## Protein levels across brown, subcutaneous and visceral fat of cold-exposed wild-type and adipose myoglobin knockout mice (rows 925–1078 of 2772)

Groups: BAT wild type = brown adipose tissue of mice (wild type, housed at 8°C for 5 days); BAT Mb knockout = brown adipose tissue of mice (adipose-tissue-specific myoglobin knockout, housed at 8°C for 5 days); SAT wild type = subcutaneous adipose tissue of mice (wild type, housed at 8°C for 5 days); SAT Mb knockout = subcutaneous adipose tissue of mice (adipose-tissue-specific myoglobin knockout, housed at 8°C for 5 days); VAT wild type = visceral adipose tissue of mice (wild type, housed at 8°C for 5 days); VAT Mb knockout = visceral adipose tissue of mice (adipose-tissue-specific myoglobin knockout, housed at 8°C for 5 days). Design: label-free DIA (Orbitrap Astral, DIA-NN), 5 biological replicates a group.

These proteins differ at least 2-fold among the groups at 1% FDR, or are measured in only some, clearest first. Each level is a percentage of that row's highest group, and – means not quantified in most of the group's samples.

Snx4: BAT wild type = 42, BAT Mb knockout = 35, SAT wild type = 98, SAT Mb knockout = 100, VAT wild type = 98, VAT Mb knockout = 98; Unc119b: BAT wild type = 100, BAT Mb knockout = 93, SAT wild type = 24, SAT Mb knockout = 28, VAT wild type = 31, VAT Mb knockout = 25; Trak1: BAT wild type = 96, BAT Mb knockout = 100, SAT wild type = 26, SAT Mb knockout = 36, VAT wild type = 27, VAT Mb knockout = 26; Ehd2: BAT wild type = 30, BAT Mb knockout = 30, SAT wild type = 100, SAT Mb knockout = 81, VAT wild type = 76, VAT Mb knockout = 78; Pla2g4a: BAT wild type = 20, BAT Mb knockout = 20, SAT wild type = 59, SAT Mb knockout = 71, VAT wild type = 100, VAT Mb knockout = 93; Mccc1: BAT wild type = 100, BAT Mb knockout = 87, SAT wild type = 44, SAT Mb knockout = 33, VAT wild type = 28, VAT Mb knockout = 26; Pon2: BAT wild type = 32, BAT Mb knockout = 30, SAT wild type = 100, SAT Mb knockout = 100, VAT wild type = 95, VAT Mb knockout = 98; Lyar: BAT wild type = 100, BAT Mb knockout = 99, SAT wild type = 23, SAT Mb knockout = 31, VAT wild type = 36, VAT Mb knockout = 31; Ifih1: BAT wild type = 33, BAT Mb knockout = 28, SAT wild type = 100, SAT Mb knockout = 87, VAT wild type = 79, VAT Mb knockout = 70; Ces1f: BAT wild type = 16, BAT Mb knockout = 14, SAT wild type = 100, SAT Mb knockout = 82, VAT wild type = 41, VAT Mb knockout = 32; Syk: BAT wild type = 20, BAT Mb knockout = 18, SAT wild type = 47, SAT Mb knockout = 58, VAT wild type = 100, VAT Mb knockout = 96; Gys1: BAT wild type = 97, BAT Mb knockout = 100, SAT wild type = 37, SAT Mb knockout = 29, VAT wild type = 30, VAT Mb knockout = 30; Abcc10: BAT wild type = 100, BAT Mb knockout = 89, SAT wild type = 24, SAT Mb knockout = 20, VAT wild type = 24, VAT Mb knockout = 31; Npr2: BAT wild type = 30, BAT Mb knockout = 28, SAT wild type = 100, SAT Mb knockout = 89, VAT wild type = 82, VAT Mb knockout = 91; D17h6s53e: BAT wild type = 100, BAT Mb knockout = 85, SAT wild type = 23, SAT Mb knockout = 24, VAT wild type = 22, VAT Mb knockout = 23; Samhd1: BAT wild type = 34, BAT Mb knockout = 34, SAT wild type = 100, SAT Mb knockout = 96, VAT wild type = 96, VAT Mb knockout = 93; Angel2: BAT wild type = 100, BAT Mb knockout = 100, SAT wild type = 27, SAT Mb knockout = 32, VAT wild type = 29, VAT Mb knockout = 28; Ak3: BAT wild type = 100, BAT Mb knockout = 92, SAT wild type = 32, SAT Mb knockout = 30, VAT wild type = 31, VAT Mb knockout = 37; Wipi1: BAT wild type = 26, BAT Mb knockout = 25, SAT wild type = 97, SAT Mb knockout = 90, VAT wild type = 76, VAT Mb knockout = 100; Fkbp5: BAT wild type = 35, BAT Mb knockout = 35, SAT wild type = 100, SAT Mb knockout = 94, VAT wild type = 94, VAT Mb knockout = 91.
Slc25a23: BAT wild type = 100, BAT Mb knockout = 91, SAT wild type = 44, SAT Mb knockout = 35, VAT wild type = 22, VAT Mb knockout = 28; Nod1: BAT wild type = 29, BAT Mb knockout = 27, SAT wild type = 100, SAT Mb knockout = 72, VAT wild type = 60, VAT Mb knockout = 60; Ctps2: BAT wild type = 29, BAT Mb knockout = 31, SAT wild type = 91, SAT Mb knockout = 81, VAT wild type = 100, VAT Mb knockout = 95; Csnk2a1: BAT wild type = 100, BAT Mb knockout = 97, SAT wild type = 18, SAT Mb knockout = 20, VAT wild type = 29, VAT Mb knockout = 30; Bgn: BAT wild type = 29, BAT Mb knockout = 22, SAT wild type = 100, SAT Mb knockout = 84, VAT wild type = 58, VAT Mb knockout = 75; Miga2: BAT wild type = 100, BAT Mb knockout = 92, SAT wild type = 35, SAT Mb knockout = 33, VAT wild type = 28, VAT Mb knockout = 31; Rap2b: BAT wild type = 26, BAT Mb knockout = 28, SAT wild type = 72, SAT Mb knockout = 72, VAT wild type = 100, VAT Mb knockout = 86; Stk39: BAT wild type = 32, BAT Mb knockout = 28, SAT wild type = 100, SAT Mb knockout = 96, VAT wild type = 76, VAT Mb knockout = 71; Pygl: BAT wild type = 100, BAT Mb knockout = 98, SAT wild type = 29, SAT Mb knockout = 28, VAT wild type = 29, VAT Mb knockout = 28; Nfs1: BAT wild type = 100, BAT Mb knockout = 85, SAT wild type = 38, SAT Mb knockout = 33, VAT wild type = 32, VAT Mb knockout = 36; Mtpap: BAT wild type = 100, BAT Mb knockout = 98, SAT wild type = 35, SAT Mb knockout = 35, VAT wild type = 31, VAT Mb knockout = 34; Oma1: BAT wild type = 100, BAT Mb knockout = 90, SAT wild type = 26, SAT Mb knockout = 28, VAT wild type = 37, VAT Mb knockout = 28; Nmral1: BAT wild type = 36, BAT Mb knockout = 42, SAT wild type = 100, SAT Mb knockout = 97, VAT wild type = 98, VAT Mb knockout = 94; Hip1r: BAT wild type = 99, BAT Mb knockout = 100, SAT wild type = 37, SAT Mb knockout = 35, VAT wild type = 26, VAT Mb knockout = 28; Ikbip: BAT wild type = 26, BAT Mb knockout = 26, SAT wild type = 70, SAT Mb knockout = 75, VAT wild type = 88, VAT Mb knockout = 100; Csk: BAT wild type = 32, BAT Mb knockout = 32, SAT wild type = 85, SAT Mb knockout = 86, VAT wild type = 100, VAT Mb knockout = 95; Nhp2: BAT wild type = 100, BAT Mb knockout = 88, SAT wild type = 25, SAT Mb knockout = 24, VAT wild type = 25, VAT Mb knockout = 27; Aebp1: BAT wild type = 21, BAT Mb knockout = 17, SAT wild type = 48, SAT Mb knockout = 45, VAT wild type = 92, VAT Mb knockout = 100; Eif1: BAT wild type = 100, BAT Mb knockout = 88, SAT wild type = 19, SAT Mb knockout = 22, VAT wild type = 30, VAT Mb knockout = 28; Dtx3l: BAT wild type = 33, BAT Mb knockout = 38, SAT wild type = 96, SAT Mb knockout = 95, VAT wild type = 86, VAT Mb knockout = 100.
Nampt: BAT wild type = 100, BAT Mb knockout = 100, SAT wild type = 39, SAT Mb knockout = 35, VAT wild type = 36, VAT Mb knockout = 35; Lamb1: BAT wild type = 34, BAT Mb knockout = 30, SAT wild type = 100, SAT Mb knockout = 93, VAT wild type = 93, VAT Mb knockout = 93; Pla2g7: BAT wild type = 90, BAT Mb knockout = 100, SAT wild type = 23, SAT Mb knockout = 20, VAT wild type = 32, VAT Mb knockout = 31; Niban2: BAT wild type = 17, BAT Mb knockout = 22, SAT wild type = 52, SAT Mb knockout = 57, VAT wild type = 100, VAT Mb knockout = 90; Tdrd7: BAT wild type = 31, BAT Mb knockout = 31, SAT wild type = 100, SAT Mb knockout = 99, VAT wild type = 95, VAT Mb knockout = 96; Slc25a15: BAT wild type = 100, BAT Mb knockout = 99, SAT wild type = 24, SAT Mb knockout = 26, VAT wild type = 18, VAT Mb knockout = 20; Vps8: BAT wild type = 36, BAT Mb knockout = 35, SAT wild type = 100, SAT Mb knockout = 93, VAT wild type = 93, VAT Mb knockout = 100; Sigmar1: BAT wild type = 28, BAT Mb knockout = 24, SAT wild type = 100, SAT Mb knockout = 95, VAT wild type = 85, VAT Mb knockout = 89; Atp1a2: BAT wild type = 100, BAT Mb knockout = 96, SAT wild type = 42, SAT Mb knockout = 39, VAT wild type = 36, VAT Mb knockout = 36; Nrbp1: BAT wild type = 29, BAT Mb knockout = 29, SAT wild type = 95, SAT Mb knockout = 100, VAT wild type = 100, VAT Mb knockout = 89; Thrsp: BAT wild type = 81, BAT Mb knockout = 100, SAT wild type = 15, SAT Mb knockout = 21, VAT wild type = 23, VAT Mb knockout = 28; Ppcs: BAT wild type = 97, BAT Mb knockout = 100, SAT wild type = 33, SAT Mb knockout = 32, VAT wild type = 28, VAT Mb knockout = 31; Akr7a2: BAT wild type = 100, BAT Mb knockout = 90, SAT wild type = 37, SAT Mb knockout = 31, VAT wild type = 27, VAT Mb knockout = 30; Hmgb3: BAT wild type = 97, BAT Mb knockout = 100, SAT wild type = 41, SAT Mb knockout = 35, VAT wild type = 29, VAT Mb knockout = 33; Tmem120a: BAT wild type = 24, BAT Mb knockout = 25, SAT wild type = 79, SAT Mb knockout = 100, VAT wild type = 76, VAT Mb knockout = 79; H6pd: BAT wild type = 33, BAT Mb knockout = 33, SAT wild type = 100, SAT Mb knockout = 92, VAT wild type = 100, VAT Mb knockout = 96; Flad1: BAT wild type = 100, BAT Mb knockout = 94, SAT wild type = 35, SAT Mb knockout = 35, VAT wild type = 30, VAT Mb knockout = 35; Ahcyl2: BAT wild type = 31, BAT Mb knockout = 30, SAT wild type = 86, SAT Mb knockout = 92, VAT wild type = 100, VAT Mb knockout = 93; Tars3: BAT wild type = 100, BAT Mb knockout = 98, SAT wild type = 37, SAT Mb knockout = 34, VAT wild type = 32, VAT Mb knockout = 30; Hsd17b10: BAT wild type = 100, BAT Mb knockout = 100, SAT wild type = 38, SAT Mb knockout = 28, VAT wild type = 29, VAT Mb knockout = 28.
Pex19: BAT wild type = 62, BAT Mb knockout = 100, SAT wild type = 13, SAT Mb knockout = 20, VAT wild type = 28, VAT Mb knockout = 23; Jag1: BAT wild type = 33, BAT Mb knockout = 27, SAT wild type = 100, SAT Mb knockout = 80, VAT wild type = 80, VAT Mb knockout = 93; Rpl15: BAT wild type = 87, BAT Mb knockout = 100, SAT wild type = 25, SAT Mb knockout = 30, VAT wild type = 26, VAT Mb knockout = 33; Gfpt2: BAT wild type = 21, BAT Mb knockout = 19, SAT wild type = 100, SAT Mb knockout = 93, VAT wild type = 74, VAT Mb knockout = 71; Tmem53: BAT wild type = 92, BAT Mb knockout = 100, SAT wild type = 30, SAT Mb knockout = 24, VAT wild type = 20, VAT Mb knockout = 18; Ccdc127: BAT wild type = 100, BAT Mb knockout = 93, SAT wild type = 32, SAT Mb knockout = 28, VAT wild type = 36, VAT Mb knockout = 31; S100a11: BAT wild type = 24, BAT Mb knockout = 27, SAT wild type = 85, SAT Mb knockout = 88, VAT wild type = 100, VAT Mb knockout = 84; Riox2: BAT wild type = 100, BAT Mb knockout = 86, SAT wild type = 21, SAT Mb knockout = 24, VAT wild type = 38, VAT Mb knockout = 32; Lox: BAT wild type = 21, BAT Mb knockout = 24, SAT wild type = 91, SAT Mb knockout = 100, VAT wild type = 52, VAT Mb knockout = 66; Pnpla8: BAT wild type = 94, BAT Mb knockout = 100, SAT wild type = 44, SAT Mb knockout = 45, VAT wild type = 36, VAT Mb knockout = 35; Chchd5: BAT wild type = 100, BAT Mb knockout = 94, SAT wild type = 22, SAT Mb knockout = 24, VAT wild type = 24, VAT Mb knockout = 25; Nudt19: BAT wild type = 100, BAT Mb knockout = 97, SAT wild type = 44, SAT Mb knockout = 39, VAT wild type = 34, VAT Mb knockout = 30; Coq10b: BAT wild type = 93, BAT Mb knockout = 100, SAT wild type = 48, SAT Mb knockout = 30, VAT wild type = 15, VAT Mb knockout = 21; Pald1: BAT wild type = 85, BAT Mb knockout = 100, SAT wild type = 41, SAT Mb knockout = 36, VAT wild type = 33, VAT Mb knockout = 33; Yme1l1: BAT wild type = 100, BAT Mb knockout = 94, SAT wild type = 34, SAT Mb knockout = 36, VAT wild type = 34, VAT Mb knockout = 38; Tmx4: BAT wild type = 100, BAT Mb knockout = 81, SAT wild type = 35, SAT Mb knockout = 30, VAT wild type = 25, VAT Mb knockout = 29; Acadsb: BAT wild type = 99, BAT Mb knockout = 100, SAT wild type = 41, SAT Mb knockout = 35, VAT wild type = 31, VAT Mb knockout = 32; Parva: BAT wild type = 37, BAT Mb knockout = 34, SAT wild type = 100, SAT Mb knockout = 85, VAT wild type = 88, VAT Mb knockout = 92; Nmnat1: BAT wild type = 100, BAT Mb knockout = 90, SAT wild type = 34, SAT Mb knockout = 32, VAT wild type = 27, VAT Mb knockout = 29; Gpat4: BAT wild type = 100, BAT Mb knockout = 85, SAT wild type = 41, SAT Mb knockout = 38, VAT wild type = 28, VAT Mb knockout = 31.
Rhot1: BAT wild type = 98, BAT Mb knockout = 100, SAT wild type = 45, SAT Mb knockout = 41, VAT wild type = 36, VAT Mb knockout = 37; Bche: BAT wild type = 24, BAT Mb knockout = 24, SAT wild type = 88, SAT Mb knockout = 100, VAT wild type = 77, VAT Mb knockout = 73; Usp10: BAT wild type = 90, BAT Mb knockout = 100, SAT wild type = 41, SAT Mb knockout = 39, VAT wild type = 38, VAT Mb knockout = 36; Tmem19: BAT wild type = 34, BAT Mb knockout = 32, SAT wild type = 100, SAT Mb knockout = 97, VAT wild type = 86, VAT Mb knockout = 90; Ripk2: BAT wild type = 39, BAT Mb knockout = 34, SAT wild type = 95, SAT Mb knockout = 93, VAT wild type = 87, VAT Mb knockout = 100; Plekhh3: BAT wild type = 100, BAT Mb knockout = 79, SAT wild type = 33, SAT Mb knockout = 38, VAT wild type = 26, VAT Mb knockout = 31; Rpl21: BAT wild type = 80, BAT Mb knockout = 100, SAT wild type = 30, SAT Mb knockout = 31, VAT wild type = 28, VAT Mb knockout = 31; Paqr4: BAT wild type = 20, BAT Mb knockout = 27, SAT wild type = 100, SAT Mb knockout = 75, VAT wild type = 53, VAT Mb knockout = 56; Efr3a: BAT wild type = 35, BAT Mb knockout = 40, SAT wild type = 100, SAT Mb knockout = 89, VAT wild type = 84, VAT Mb knockout = 93; Negr1: BAT wild type = 24, BAT Mb knockout = 18, SAT wild type = 100, SAT Mb knockout = 61, VAT wild type = 65, VAT Mb knockout = 51; Capg: BAT wild type = 17, BAT Mb knockout = 15, SAT wild type = 40, SAT Mb knockout = 45, VAT wild type = 100, VAT Mb knockout = 92; Birc2: BAT wild type = 23, BAT Mb knockout = 22, SAT wild type = 100, SAT Mb knockout = 67, VAT wild type = 67, VAT Mb knockout = 67; Tmem41a: BAT wild type = 100, BAT Mb knockout = 88, SAT wild type = 32, SAT Mb knockout = 30, VAT wild type = 31, VAT Mb knockout = 30; Pck1: BAT wild type = 100, BAT Mb knockout = 76, SAT wild type = 35, SAT Mb knockout = 17, VAT wild type = 26, VAT Mb knockout = 18; Dmxl2: BAT wild type = 32, BAT Mb knockout = 28, SAT wild type = 100, SAT Mb knockout = 84, VAT wild type = 80, VAT Mb knockout = 84; Itgb2: BAT wild type = 16, BAT Mb knockout = 15, SAT wild type = 31, SAT Mb knockout = 42, VAT wild type = 100, VAT Mb knockout = 84; Rpl13a: BAT wild type = 93, BAT Mb knockout = 100, SAT wild type = 28, SAT Mb knockout = 27, VAT wild type = 25, VAT Mb knockout = 27; Rpl4: BAT wild type = 97, BAT Mb knockout = 100, SAT wild type = 23, SAT Mb knockout = 31, VAT wild type = 32, VAT Mb knockout = 50; Gnaq: BAT wild type = 35, BAT Mb knockout = 34, SAT wild type = 100, SAT Mb knockout = 83, VAT wild type = 78, VAT Mb knockout = 79; Phldb1: BAT wild type = 33, BAT Mb knockout = 31, SAT wild type = 100, SAT Mb knockout = 97, VAT wild type = 86, VAT Mb knockout = 78.
Chkb: BAT wild type = 99, BAT Mb knockout = 100, SAT wild type = 45, SAT Mb knockout = 42, VAT wild type = 35, VAT Mb knockout = 38; Slc22a5: BAT wild type = 88, BAT Mb knockout = 100, SAT wild type = 22, SAT Mb knockout = 17, VAT wild type = 24, VAT Mb knockout = 21; Pgm3: BAT wild type = 42, BAT Mb knockout = 31, SAT wild type = 100, SAT Mb knockout = 75, VAT wild type = 82, VAT Mb knockout = 72; Aspn: BAT wild type = 18, BAT Mb knockout = 13, SAT wild type = 100, SAT Mb knockout = 72, VAT wild type = 25, VAT Mb knockout = 31; Ehd4: BAT wild type = 31, BAT Mb knockout = 30, SAT wild type = 83, SAT Mb knockout = 82, VAT wild type = 97, VAT Mb knockout = 100; Zfand6: BAT wild type = 99, BAT Mb knockout = 100, SAT wild type = 24, SAT Mb knockout = 29, VAT wild type = 29, VAT Mb knockout = 33; Dolpp1: BAT wild type = 31, BAT Mb knockout = 25, SAT wild type = 100, SAT Mb knockout = 98, VAT wild type = 71, VAT Mb knockout = 85; Dock2: BAT wild type = 14, BAT Mb knockout = 16, SAT wild type = 33, SAT Mb knockout = 37, VAT wild type = 100, VAT Mb knockout = 98; Elmod2: BAT wild type = 34, BAT Mb knockout = 31, SAT wild type = 100, SAT Mb knockout = 89, VAT wild type = 73, VAT Mb knockout = 87; Capn7: BAT wild type = 36, BAT Mb knockout = 34, SAT wild type = 87, SAT Mb knockout = 95, VAT wild type = 99, VAT Mb knockout = 100; Hk3: BAT wild type = 9, BAT Mb knockout = 9, SAT wild type = 18, SAT Mb knockout = 31, VAT wild type = 90, VAT Mb knockout = 100; Tubb2a: BAT wild type = 23, BAT Mb knockout = 29, SAT wild type = 69, SAT Mb knockout = 74, VAT wild type = 72, VAT Mb knockout = 100; Hdhd5: BAT wild type = 100, BAT Mb knockout = 100, SAT wild type = 38, SAT Mb knockout = 36, VAT wild type = 33, VAT Mb knockout = 27; Stom: BAT wild type = 100, BAT Mb knockout = 97, SAT wild type = 38, SAT Mb knockout = 37, VAT wild type = 35, VAT Mb knockout = 32; Fbn1: BAT wild type = 19, BAT Mb knockout = 14, SAT wild type = 100, SAT Mb knockout = 70, VAT wild type = 64, VAT Mb knockout = 70; Bcl2l13: BAT wild type = 100, BAT Mb knockout = 87, SAT wild type = 31, SAT Mb knockout = 31, VAT wild type = 33, VAT Mb knockout = 35; Tbc1d2b: BAT wild type = 26, BAT Mb knockout = 28, SAT wild type = 69, SAT Mb knockout = 72, VAT wild type = 94, VAT Mb knockout = 100; Fbxo4: BAT wild type = 32, BAT Mb knockout = 34, SAT wild type = 84, SAT Mb knockout = 87, VAT wild type = 98, VAT Mb knockout = 100; Ptgr2: BAT wild type = 95, BAT Mb knockout = 100, SAT wild type = 34, SAT Mb knockout = 33, VAT wild type = 35, VAT Mb knockout = 34; Gfpt1: BAT wild type = 33, BAT Mb knockout = 34, SAT wild type = 94, SAT Mb knockout = 100, VAT wild type = 80, VAT Mb knockout = 85.
Slc38a7: BAT wild type = 33, BAT Mb knockout = 18, SAT wild type = 74, SAT Mb knockout = 85, VAT wild type = 95, VAT Mb knockout = 100; Lypla1: BAT wild type = 91, BAT Mb knockout = 100, SAT wild type = 30, SAT Mb knockout = 34, VAT wild type = 33, VAT Mb knockout = 30; Anxa2: BAT wild type = 32, BAT Mb knockout = 29, SAT wild type = 86, SAT Mb knockout = 89, VAT wild type = 98, VAT Mb knockout = 100; Rplp2: BAT wild type = 91, BAT Mb knockout = 100, SAT wild type = 21, SAT Mb knockout = 23, VAT wild type = 33, VAT Mb knockout = 24; Gipc1: BAT wild type = 97, BAT Mb knockout = 100, SAT wild type = 28, SAT Mb knockout = 35, VAT wild type = 39, VAT Mb knockout = 37; Nhej1: BAT wild type = 97, BAT Mb knockout = 100, SAT wild type = 23, SAT Mb knockout = 27, VAT wild type = 31, VAT Mb knockout = 35; Fgfr1: BAT wild type = 32, BAT Mb knockout = 26, SAT wild type = 100, SAT Mb knockout = 80, VAT wild type = 93, VAT Mb knockout = 93; Tbxas1: BAT wild type = 12, BAT Mb knockout = 11, SAT wild type = 20, SAT Mb knockout = 27, VAT wild type = 100, VAT Mb knockout = 83; Sil1: BAT wild type = 31, BAT Mb knockout = 33, SAT wild type = 100, SAT Mb knockout = 95, VAT wild type = 92, VAT Mb knockout = 97; App: BAT wild type = 30, BAT Mb knockout = 28, SAT wild type = 75, SAT Mb knockout = 99, VAT wild type = 91, VAT Mb knockout = 100; Lgals3bp: BAT wild type = 28, BAT Mb knockout = 31, SAT wild type = 83, SAT Mb knockout = 100, VAT wild type = 83, VAT Mb knockout = 80; Lactb: BAT wild type = 100, BAT Mb knockout = 87, SAT wild type = 34, SAT Mb knockout = 35, VAT wild type = 33, VAT Mb knockout = 33; Gstz1: BAT wild type = 33, BAT Mb knockout = 29, SAT wild type = 100, SAT Mb knockout = 90, VAT wild type = 77, VAT Mb knockout = 98; Adipoq: BAT wild type = 29, BAT Mb knockout = 27, SAT wild type = 66, SAT Mb knockout = 63, VAT wild type = 100, VAT Mb knockout = 79; Edf1: BAT wild type = 100, BAT Mb knockout = 99, SAT wild type = 22, SAT Mb knockout = 23, VAT wild type = 50, VAT Mb knockout = 36; Rcbtb2: BAT wild type = 35, BAT Mb knockout = 34, SAT wild type = 100, SAT Mb knockout = 94, VAT wild type = 86, VAT Mb knockout = 100; Alox5ap: BAT wild type = 26, BAT Mb knockout = 22, SAT wild type = 76, SAT Mb knockout = 59, VAT wild type = 93, VAT Mb knockout = 100; Prps2: BAT wild type = 22, BAT Mb knockout = 24, SAT wild type = 65, SAT Mb knockout = 79, VAT wild type = 97, VAT Mb knockout = 100; Arf4: BAT wild type = 31, BAT Mb knockout = 28, SAT wild type = 100, SAT Mb knockout = 91, VAT wild type = 85, VAT Mb knockout = 95; Pdgfra: BAT wild type = 25, BAT Mb knockout = 23, SAT wild type = 76, SAT Mb knockout = 80, VAT wild type = 100, VAT Mb knockout = 79.
Antxr2: BAT wild type = 32, BAT Mb knockout = 31, SAT wild type = 66, SAT Mb knockout = 89, VAT wild type = 85, VAT Mb knockout = 100; Arg1: BAT wild type = 10, BAT Mb knockout = 8, SAT wild type = 65, SAT Mb knockout = 100, VAT wild type = 95, VAT Mb knockout = 62; Nudt4: BAT wild type = 26, BAT Mb knockout = 27, SAT wild type = 76, SAT Mb knockout = 79, VAT wild type = 89, VAT Mb knockout = 100; Tns3: BAT wild type = 23, BAT Mb knockout = 22, SAT wild type = 59, SAT Mb knockout = 58, VAT wild type = 100, VAT Mb knockout = 92; Acaca: BAT wild type = 76, BAT Mb knockout = 100, SAT wild type = 34, SAT Mb knockout = 36, VAT wild type = 28, VAT Mb knockout = 30; Grtp1: BAT wild type = 27, BAT Mb knockout = 28, SAT wild type = 100, SAT Mb knockout = 78, VAT wild type = 71, VAT Mb knockout = 76; Capn5: BAT wild type = 24, BAT Mb knockout = 25, SAT wild type = 100, SAT Mb knockout = 83, VAT wild type = 58, VAT Mb knockout = 57; Alyref: BAT wild type = 100, BAT Mb knockout = 98, SAT wild type = 20, SAT Mb knockout = 20, VAT wild type = 54, VAT Mb knockout = 32; Abca6: BAT wild type = 22, BAT Mb knockout = 27, SAT wild type = 94, SAT Mb knockout = 100, VAT wild type = 69, VAT Mb knockout = 77; Lmf1: BAT wild type = 100, BAT Mb knockout = 90, SAT wild type = 32, SAT Mb knockout = 34, VAT wild type = 29, VAT Mb knockout = 28; Marchf5: BAT wild type = 100, BAT Mb knockout = 96, SAT wild type = 44, SAT Mb knockout = 52, VAT wild type = 30, VAT Mb knockout = 34; Atp5f1d: BAT wild type = 61, BAT Mb knockout = 100, SAT wild type = 27, SAT Mb knockout = 31, VAT wild type = 24, VAT Mb knockout = 13; Rab9a: BAT wild type = 99, BAT Mb knockout = 100, SAT wild type = 38, SAT Mb knockout = 42, VAT wild type = 34, VAT Mb knockout = 39; Mtr: BAT wild type = 42, BAT Mb knockout = 41, SAT wild type = 98, SAT Mb knockout = 95, VAT wild type = 100, VAT Mb knockout = 99.